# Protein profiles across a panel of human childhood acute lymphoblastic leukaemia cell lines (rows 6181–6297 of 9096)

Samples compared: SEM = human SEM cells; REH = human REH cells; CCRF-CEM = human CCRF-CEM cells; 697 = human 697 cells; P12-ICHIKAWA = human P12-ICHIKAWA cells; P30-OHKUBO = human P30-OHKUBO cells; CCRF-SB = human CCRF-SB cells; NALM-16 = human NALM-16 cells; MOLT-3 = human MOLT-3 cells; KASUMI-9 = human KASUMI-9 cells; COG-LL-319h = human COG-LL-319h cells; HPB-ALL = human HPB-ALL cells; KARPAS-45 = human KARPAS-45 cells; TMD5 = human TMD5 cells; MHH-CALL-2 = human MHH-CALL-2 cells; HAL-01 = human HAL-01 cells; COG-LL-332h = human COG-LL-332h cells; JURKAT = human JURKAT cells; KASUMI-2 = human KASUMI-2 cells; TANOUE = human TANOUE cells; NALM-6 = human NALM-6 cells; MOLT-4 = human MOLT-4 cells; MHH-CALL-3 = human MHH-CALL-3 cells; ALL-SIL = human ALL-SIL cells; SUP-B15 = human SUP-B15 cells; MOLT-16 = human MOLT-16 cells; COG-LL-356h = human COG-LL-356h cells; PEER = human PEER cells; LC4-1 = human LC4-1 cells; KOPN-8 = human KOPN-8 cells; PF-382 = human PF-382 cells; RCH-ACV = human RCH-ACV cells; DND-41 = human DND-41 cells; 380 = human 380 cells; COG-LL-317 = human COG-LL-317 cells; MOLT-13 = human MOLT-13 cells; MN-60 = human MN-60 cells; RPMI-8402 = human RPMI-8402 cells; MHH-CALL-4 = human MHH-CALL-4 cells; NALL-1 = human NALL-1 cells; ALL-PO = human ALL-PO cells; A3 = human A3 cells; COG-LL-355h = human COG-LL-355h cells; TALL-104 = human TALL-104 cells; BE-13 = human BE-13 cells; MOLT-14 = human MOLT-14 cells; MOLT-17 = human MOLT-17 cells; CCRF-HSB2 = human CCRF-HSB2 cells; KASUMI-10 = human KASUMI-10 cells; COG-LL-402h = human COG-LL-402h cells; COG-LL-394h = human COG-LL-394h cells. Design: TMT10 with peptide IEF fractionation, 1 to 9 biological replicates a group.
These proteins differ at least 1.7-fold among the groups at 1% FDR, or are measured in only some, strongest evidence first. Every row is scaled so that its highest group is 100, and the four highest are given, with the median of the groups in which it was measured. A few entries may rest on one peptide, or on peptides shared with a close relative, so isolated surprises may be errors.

| gene name | protein | levels |
| --- | --- | --- |
| RNF187 | E3 ubiquitin-protein ligase RNF187 | SEM (100), A3 (97), MHH-CALL-3 (96), JURKAT (95), median of 51 (69) |
| KLF13 | Kruppel like factor 13 | KASUMI-10 (100), TALL-104 (81), COG-LL-317 (80), ALL-PO (76), median of 51 (52) |
| PSPH | Phosphoserine phosphatase | LC4-1 (100), PEER (99), SUP-B15 (88), DND-41 (87), median of 51 (57) |
| STOML1 | Stomatin-like protein 1 | COG-LL-317 (100), MOLT-4 (89), JURKAT (84), TALL-104 (82), median of 51 (45) |
| SUGCT | Succinyl-CoA:glutarate CoA-transferase | REH (100), COG-LL-355h (86), KARPAS-45 (61), MHH-CALL-2 (52), median of 21 (25) |
| IRF2 | Interferon regulatory factor 2 | NALL-1 (100), KOPN-8 (94), MHH-CALL-2 (90), TMD5 (90), median of 51 (62) |
| BPIFA1 | BPI fold containing family A member 1 | DND-41 (100), TMD5 (13), COG-LL-317 (12), 380 (10), median of 7 (10) |
| PEX19 | Peroxisomal biogenesis factor 19 | MN-60 (100), TANOUE (80), JURKAT (75), PEER (75), median of 51 (59) |
| CDADC1 | Cytidine and dCMP deaminase domain-containing protein 1 | HPB-ALL (100), DND-41 (90), CCRF-CEM (90), MOLT-4 (88), median of 51 (55) |
| ATP6V1D | V-type proton ATPase subunit D | TALL-104 (100), KASUMI-10 (94), TMD5 (91), COG-LL-394h (88), median of 51 (68) |
| ZC3HAV1 | zinc finger CCCH-type containing, antiviral 1 | HAL-01 (100), MOLT-16 (100), ALL-SIL (96), MOLT-13 (96), median of 51 (70) |
| MIGA2 | Mitoguardin 2 | MHH-CALL-3 (100), MN-60 (82), KASUMI-10 (77), SEM (75), median of 51 (56) |
| PKN1 | Serine/threonine-protein kinase N1 | TALL-104 (100), MOLT-13 (86), A3 (83), COG-LL-355h (80), median of 51 (67) |
| CEND1 | Cell cycle exit and neuronal differentiation protein 1 | COG-LL-356h (100), MOLT-14 (70), CCRF-SB (38), P12-ICHIKAWA (21), median of 21 (11) |
| ETFDH | Electron transfer flavoprotein-ubiquinone oxidoreductase, mitochondrial | TALL-104 (100), ALL-PO (98), KASUMI-10 (87), COG-LL-355h (82), median of 51 (61) |
| SLC31A1 | High affinity copper uptake protein 1 | SUP-B15 (100), COG-LL-317 (78), RPMI-8402 (73), MOLT-17 (72), median of 51 (49) |
| PCMT1 | Protein-L-isoaspartate(D-aspartate) O-methyltransferase | ALL-SIL (100), BE-13 (97), PEER (93), TALL-104 (90), median of 51 (69) |
| LAMTOR2 | Ragulator complex protein LAMTOR2 | COG-LL-394h (100), COG-LL-355h (83), TALL-104 (80), KASUMI-10 (79), median of 51 (52) |
| PAFAH1B3 | Platelet-activating factor acetylhydrolase IB subunit alpha1 | A3 (100), KARPAS-45 (100), MOLT-14 (92), CCRF-HSB2 (91), median of 51 (72) |
| ARPC1B | Actin-related protein 2/3 complex subunit 1B | TALL-104 (100), COG-LL-394h (65), COG-LL-356h (57), KASUMI-10 (52), median of 51 (30) |
| UTP23 | rRNA-processing protein UTP23 homolog | ALL-PO (100), NALL-1 (91), MOLT-3 (81), 697 (81), median of 51 (63) |
| NDUFA12 | NADH dehydrogenase [ubiquinone] 1 alpha subcomplex subunit 12 | COG-LL-402h (100), MHH-CALL-4 (92), MN-60 (87), MOLT-13 (86), median of 51 (69) |
| HERC4 | Probable E3 ubiquitin-protein ligase HERC4 | MN-60 (100), TALL-104 (97), CCRF-HSB2 (84), COG-LL-356h (78), median of 51 (63) |
| PANX1 | Pannexin-1 | 697 (100), COG-LL-317 (82), REH (76), PF-382 (74), median of 51 (55) |
| ACBD6 | Acyl-CoA-binding domain-containing protein 6 | JURKAT (100), MN-60 (92), TANOUE (90), MOLT-4 (84), median of 51 (52) |
| UNK | RING finger protein unkempt homolog | COG-LL-394h (100), ALL-SIL (90), MOLT-13 (88), MOLT-14 (85), median of 51 (69) |
| CACYBP | Calcyclin-binding protein | TANOUE (100), JURKAT (83), A3 (81), 697 (74), median of 51 (58) |
| DENND2B | DENN domain containing 2B | SUP-B15 (100), TMD5 (90), COG-LL-332h (52), JURKAT (40), median of 45 (19) |
| PELI1 | E3 ubiquitin-protein ligase pellino homolog 1 | MN-60 (100), TANOUE (58), CCRF-SB (56), MOLT-3 (54), median of 51 (39) |
| SRFBP1 | Serum response factor-binding protein 1 | JURKAT (100), TANOUE (93), NALL-1 (93), REH (89), median of 51 (66) |
| PHF13 | PHD finger protein 13 | COG-LL-394h (100), REH (89), 380 (77), NALM-16 (71), median of 47 (52) |
| PNO1 | RNA-binding protein PNO1 | ALL-PO (100), MN-60 (100), NALM-6 (99), 697 (99), median of 51 (71) |
| ZDHHC2 | Palmitoyltransferase ZDHHC2 | COG-LL-355h (100), DND-41 (94), ALL-SIL (91), COG-LL-319h (89), median of 51 (64) |
| STRADA | STE20 related adaptor alpha | KASUMI-10 (100), TALL-104 (74), CCRF-HSB2 (73), ALL-PO (71), median of 51 (50) |
| PGAM5 | Serine/threonine-protein phosphatase PGAM5, mitochondrial | MN-60 (100), TANOUE (92), A3 (87), MOLT-4 (86), median of 51 (71) |
| PRELID1 | PRELI domain-containing protein 1, mitochondrial | SEM (100), JURKAT (79), A3 (79), KARPAS-45 (73), median of 51 (45) |
| NDUFA4L2 | NADH dehydrogenase [ubiquinone] 1 alpha subcomplex subunit 4-like 2 | TANOUE (100), KASUMI-9 (37), COG-LL-402h (36), KASUMI-2 (35), median of 40 (23) |
| COA4 | Cytochrome c oxidase assembly factor 4 homolog, mitochondrial | RPMI-8402 (100), KASUMI-10 (97), KOPN-8 (91), MN-60 (83), median of 51 (63) |
| MKLN1 | Muskelin | PEER (100), JURKAT (81), MOLT-17 (81), SEM (77), median of 51 (60) |
| KDM5A | Lysine-specific demethylase 5A | 380 (100), COG-LL-394h (97), TMD5 (96), KASUMI-10 (93), median of 51 (72) |
| CASD1 | N-acetylneuraminate (7)9-O-acetyltransferase | MOLT-13 (100), MOLT-4 (95), PEER (92), COG-LL-317 (88), median of 51 (54) |
| LRRC47 | Leucine-rich repeat-containing protein 47 | MN-60 (100), MOLT-14 (92), BE-13 (91), MOLT-13 (91), median of 51 (71) |
| RYK | receptor like tyrosine kinase | NALM-16 (100), KARPAS-45 (89), ALL-SIL (84), TANOUE (80), median of 44 (38) |
| AFG2B | ATPase family gene 2 protein homolog B | JURKAT (100), A3 (99), KARPAS-45 (92), MOLT-4 (81), median of 51 (63) |
| FANCB | Fanconi anemia group B protein | RPMI-8402 (100), ALL-PO (99), SEM (96), BE-13 (95), median of 51 (72) |
| MYSM1 | Deubiquitinase MYSM1 | CCRF-HSB2 (100), NALL-1 (86), SUP-B15 (84), ALL-PO (84), median of 51 (68) |
| SEC22B | Vesicle-trafficking protein SEC22b | COG-LL-402h (100), COG-LL-355h (95), TALL-104 (90), BE-13 (90), median of 51 (76) |
| CGGBP1 | CGG triplet repeat-binding protein 1 | RPMI-8402 (100), MOLT-14 (94), DND-41 (93), COG-LL-319h (93), median of 51 (81) |
| SIGLEC10 | sialic acid binding Ig like lectin 10 | 380 (100), COG-LL-402h (93), MN-60 (77), KASUMI-10 (68), median of 47 (22) |
| S100PBP | S100P-binding protein | CCRF-SB (100), COG-LL-356h (93), MOLT-16 (85), KOPN-8 (82), median of 51 (63) |
| SLC10A7 | Sodium/bile acid cotransporter 7 | BE-13 (100), TALL-104 (99), A3 (82), ALL-SIL (80), median of 51 (51) |
| EFEMP1 | EGF-containing fibulin-like extracellular matrix protein 1 | SUP-B15 (100), HAL-01 (92), RPMI-8402 (71), MHH-CALL-3 (70), median of 48 (15) |
| EIF4A1 | eukaryotic translation initiation factor 4A1 | TALL-104 (100), KASUMI-10 (98), MOLT-16 (79), MOLT-17 (41), median of 51 (20) |
| WDR55 | WD repeat-containing protein 55 | MOLT-16 (100), TANOUE (87), NALM-16 (85), KOPN-8 (85), median of 51 (70) |
| APOE | Apolipoprotein E | COG-LL-317 (100), COG-LL-394h (93), MOLT-13 (81), COG-LL-355h (78), median of 51 (46) |
| COX14 | Cytochrome c oxidase assembly protein COX14 | COG-LL-394h (100), COG-LL-402h (81), KASUMI-10 (78), MN-60 (73), median of 51 (42) |
| WDR4 | tRNA (guanine-N(7)-)-methyltransferase non-catalytic subunit WDR4 | MN-60 (100), MHH-CALL-2 (79), 697 (72), A3 (69), median of 51 (55) |
| ZNFX1 | NFX1-type zinc finger-containing protein 1 | MN-60 (100), COG-LL-356h (88), TALL-104 (87), CCRF-SB (84), median of 51 (68) |
| ATP6V0C | V-type proton ATPase 16 kDa proteolipid subunit c | COG-LL-394h (100), COG-LL-355h (94), TALL-104 (88), KASUMI-10 (71), median of 51 (40) |
| RAB1B | Ras-related protein Rab-1B | TALL-104 (100), COG-LL-394h (64), CCRF-HSB2 (63), COG-LL-332h (62), median of 51 (50) |
| PPAN | peter pan homolog | REH (100), A3 (59), JURKAT (54), PEER (51), median of 37 (33) |
| KNL1 | Outer kinetochore KNL1 complex subunit KNL1 | MOLT-17 (100), MHH-CALL-2 (94), COG-LL-319h (90), MHH-CALL-3 (90), median of 51 (69) |
| ALG11 | GDP-Man:Man(3)GlcNAc(2)-PP-Dol alpha-1,2-mannosyltransferase | KASUMI-10 (100), COG-LL-355h (96), TALL-104 (94), COG-LL-394h (94), median of 51 (70) |
| ZDHHC14 | Palmitoyltransferase ZDHHC14 | CCRF-SB (100), ALL-PO (74), KASUMI-10 (68), 697 (38), median of 33 (22) |
| THOC7 | THO complex subunit 7 | JURKAT (100), A3 (84), REH (81), P12-ICHIKAWA (81), median of 51 (66) |
| ABHD5 | abhydrolase domain containing 5 | COG-LL-394h (100), NALM-6 (91), ALL-PO (83), 697 (82), median of 51 (48) |
| RCC1 | Regulator of chromosome condensation | MN-60 (100), MOLT-14 (99), NALL-1 (97), REH (96), median of 51 (82) |
| PTCD2 | Pentatricopeptide repeat-containing protein 2, mitochondrial | 697 (100), TANOUE (100), COG-LL-356h (94), CCRF-SB (90), median of 51 (64) |
| FTSJ3 | pre-rRNA 2'-O-ribose RNA methyltransferase FTSJ3 | A3 (100), ALL-PO (92), JURKAT (92), REH (91), median of 51 (68) |
| OTUD1 | OTU domain-containing protein 1 | COG-LL-355h (100), KASUMI-2 (89), MHH-CALL-2 (88), KOPN-8 (74), median of 51 (44) |
| CCT4 | T-complex protein 1 subunit delta | TANOUE (100), JURKAT (98), MN-60 (93), A3 (92), median of 51 (78) |
| CLPP | ATP-dependent Clp protease proteolytic subunit, mitochondrial | ALL-PO (100), MN-60 (99), A3 (98), TANOUE (97), median of 51 (73) |
| TOB1 | Protein Tob1 | P12-ICHIKAWA (100), RCH-ACV (84), SUP-B15 (73), SEM (71), median of 51 (46) |
| NAA40 | N-alpha-acetyltransferase 40 | MOLT-4 (100), JURKAT (95), MOLT-17 (94), PF-382 (89), median of 51 (74) |
| NCK1 | SH2/SH3 adapter protein NCK1 | MOLT-13 (100), NALL-1 (97), P12-ICHIKAWA (97), PEER (96), median of 51 (70) |
| RASSF5 | Ras association domain-containing protein 5 | COG-LL-319h (100), NALM-16 (68), CCRF-SB (55), 697 (55), median of 26 (17) |
| NUAK2 | NUAK family SNF1-like kinase 2 | MN-60 (100), KASUMI-2 (15), COG-LL-402h (13), ALL-SIL (10), median of 9 (8) |
| ZNF714 | zinc finger protein 714 | NALM-16 (100), MOLT-4 (95), PF-382 (91), MOLT-3 (85), median of 48 (66) |
| FOXRED2 | FAD-dependent oxidoreductase domain-containing protein 2 | NALM-16 (100), 697 (94), NALM-6 (81), RPMI-8402 (80), median of 51 (59) |
| POLQ | DNA polymerase theta | SEM (100), KOPN-8 (89), CCRF-SB (83), MOLT-16 (82), median of 51 (63) |
| PTOV1 | PTOV1 extended AT-hook containing adaptor protein | JURKAT (100), KARPAS-45 (77), NALM-6 (73), MOLT-4 (72), median of 51 (41) |
| LRFN2 | Leucine-rich repeat and fibronectin type-III domain-containing protein 2 | COG-LL-402h (100), KASUMI-2 (84), REH (81), COG-LL-355h (79), median of 26 (23) |
| UBE2C | Ubiquitin-conjugating enzyme E2 C | CCRF-CEM (100), RPMI-8402 (80), DND-41 (77), MOLT-16 (76), median of 51 (45) |
| TATDN3 | Deoxyribonuclease TATDN3 | TANOUE (100), MOLT-14 (92), A3 (85), JURKAT (84), median of 51 (62) |
| SLC1A1 | Excitatory amino acid transporter 3 | COG-LL-356h (100), PEER (23), BE-13 (22), RCH-ACV (20), median of 13 (19) |
| GSC | Homeobox protein goosecoid | KARPAS-45 (100), A3 (26), MHH-CALL-2 (15), TALL-104 (15), median of 14 (12) |
| NME4 | Nucleoside diphosphate kinase, mitochondrial | KARPAS-45 (100), COG-LL-355h (98), RPMI-8402 (95), 697 (94), median of 51 (59) |
| DYNC2I2 | Cytoplasmic dynein 2 intermediate chain 2 | JURKAT (100), A3 (100), KARPAS-45 (95), MOLT-3 (85), median of 51 (52) |
| TMED9 | Transmembrane emp24 domain-containing protein 9 | TALL-104 (100), TANOUE (90), NALL-1 (85), KASUMI-10 (84), median of 51 (64) |
| SLC36A1 | solute carrier family 36 member 1 | TALL-104 (100), A3 (58), CCRF-SB (41), 697 (38), median of 51 (21) |
| BORCS6 | BLOC-1-related complex subunit 6 | TALL-104 (100), KASUMI-2 (97), KASUMI-10 (74), MN-60 (73), median of 51 (54) |
| RAD52 | DNA repair protein RAD52 homolog | COG-LL-394h (100), TALL-104 (83), NALM-16 (83), MN-60 (82), median of 51 (60) |
| SLC1A3 | solute carrier family 1 member 3 | DND-41 (100), ALL-SIL (85), P12-ICHIKAWA (76), COG-LL-332h (76), median of 46 (39) |
| DENND5B | DENN domain-containing protein 5B | COG-LL-402h (100), MN-60 (97), KARPAS-45 (94), 697 (66), median of 51 (39) |
| KCT2 | Keratinocyte-associated transmembrane protein 2 | 697 (100), COG-LL-317 (96), KARPAS-45 (74), NALM-16 (70), median of 51 (46) |
| CCDC74A | Coiled-coil domain-containing protein 74A | COG-LL-356h (100), CCRF-SB (41), MN-60 (30), MHH-CALL-2 (28), median of 29 (16) |
| IFFO1 | Non-homologous end joining factor IFFO1 | JURKAT (100), NALM-6 (75), A3 (73), MOLT-4 (64), median of 51 (46) |
| SLC23A2 | Solute carrier family 23 member 2 | MN-60 (100), COG-LL-317 (82), MOLT-4 (82), TMD5 (78), median of 51 (53) |
| ETV4 | ETS translocation variant 4 | KOPN-8 (100), MHH-CALL-2 (86), COG-LL-356h (69), DND-41 (57), median of 20 (27) |
| CLIC2 | Chloride intracellular channel protein 2 | CCRF-SB (100), COG-LL-356h (90), BE-13 (79), MOLT-3 (21), median of 27 (15) |
| GLYR1 | Cytokine-like nuclear factor N-PAC | COG-LL-402h (100), TALL-104 (89), SUP-B15 (73), MHH-CALL-4 (71), median of 34 (41) |
| MYBL2 | Myb-related protein B | HPB-ALL (100), DND-41 (98), NALM-16 (84), RPMI-8402 (83), median of 51 (68) |
| RASSF6 | Ras association domain-containing protein 6 | TANOUE (100), MN-60 (60), COG-LL-356h (29), CCRF-SB (26), median of 40 (12) |
| HACD3 | Very-long-chain (3R)-3-hydroxyacyl-CoA dehydratase 3 | COG-LL-394h (100), COG-LL-355h (92), MHH-CALL-2 (80), ALL-SIL (79), median of 51 (62) |
| ASXL2 | Putative Polycomb group protein ASXL2 | COG-LL-319h (100), NALL-1 (96), TALL-104 (92), TMD5 (92), median of 51 (83) |
| TRMT61A | tRNA (adenine(58)-N(1))-methyltransferase catalytic subunit TRMT61A | MN-60 (100), TANOUE (97), NALL-1 (92), A3 (90), median of 51 (70) |
| QTRT1 | Queuine tRNA-ribosyltransferase catalytic subunit 1 | ALL-PO (100), MOLT-14 (81), 697 (78), SEM (78), median of 51 (64) |
| CATSPERZ | Cation channel sperm-associated auxiliary subunit zeta | KASUMI-2 (100), SUP-B15 (39), MHH-CALL-3 (38), 697 (38), median of 16 (14) |
| AURKB | Aurora kinase B | HPB-ALL (100), 380 (90), RPMI-8402 (79), KARPAS-45 (79), median of 51 (64) |
| RNF19A | E3 ubiquitin-protein ligase RNF19A | COG-LL-317 (100), CCRF-SB (99), KARPAS-45 (97), COG-LL-356h (92), median of 51 (53) |
| VPS4B | Vacuolar protein sorting-associated protein 4B | MHH-CALL-2 (100), NALM-16 (98), TALL-104 (97), MHH-CALL-4 (90), median of 51 (71) |
| CNTROB | Centrobin | TALL-104 (100), HPB-ALL (88), KARPAS-45 (87), P30-OHKUBO (81), median of 51 (67) |
| RMC1 | Regulator of MON1-CCZ1 complex | TALL-104 (100), P30-OHKUBO (93), LC4-1 (90), COG-LL-394h (90), median of 51 (71) |
| PTPRU | Receptor-type tyrosine-protein phosphatase U | P12-ICHIKAWA (100), A3 (88), DND-41 (37), PEER (25), median of 16 (13) |
| NECAP1 | NECAP endocytosis associated 1 | MOLT-3 (100), MOLT-4 (96), MHH-CALL-3 (96), TALL-104 (95), median of 51 (76) |
| CCDC57 | Coiled-coil domain-containing protein 57 | P12-ICHIKAWA (100), COG-LL-317 (95), MOLT-17 (82), CCRF-HSB2 (80), median of 48 (44) |
| MAPK15 | Mitogen-activated protein kinase 15 | TALL-104 (100), SEM (94), COG-LL-394h (75), CCRF-HSB2 (67), median of 51 (52) |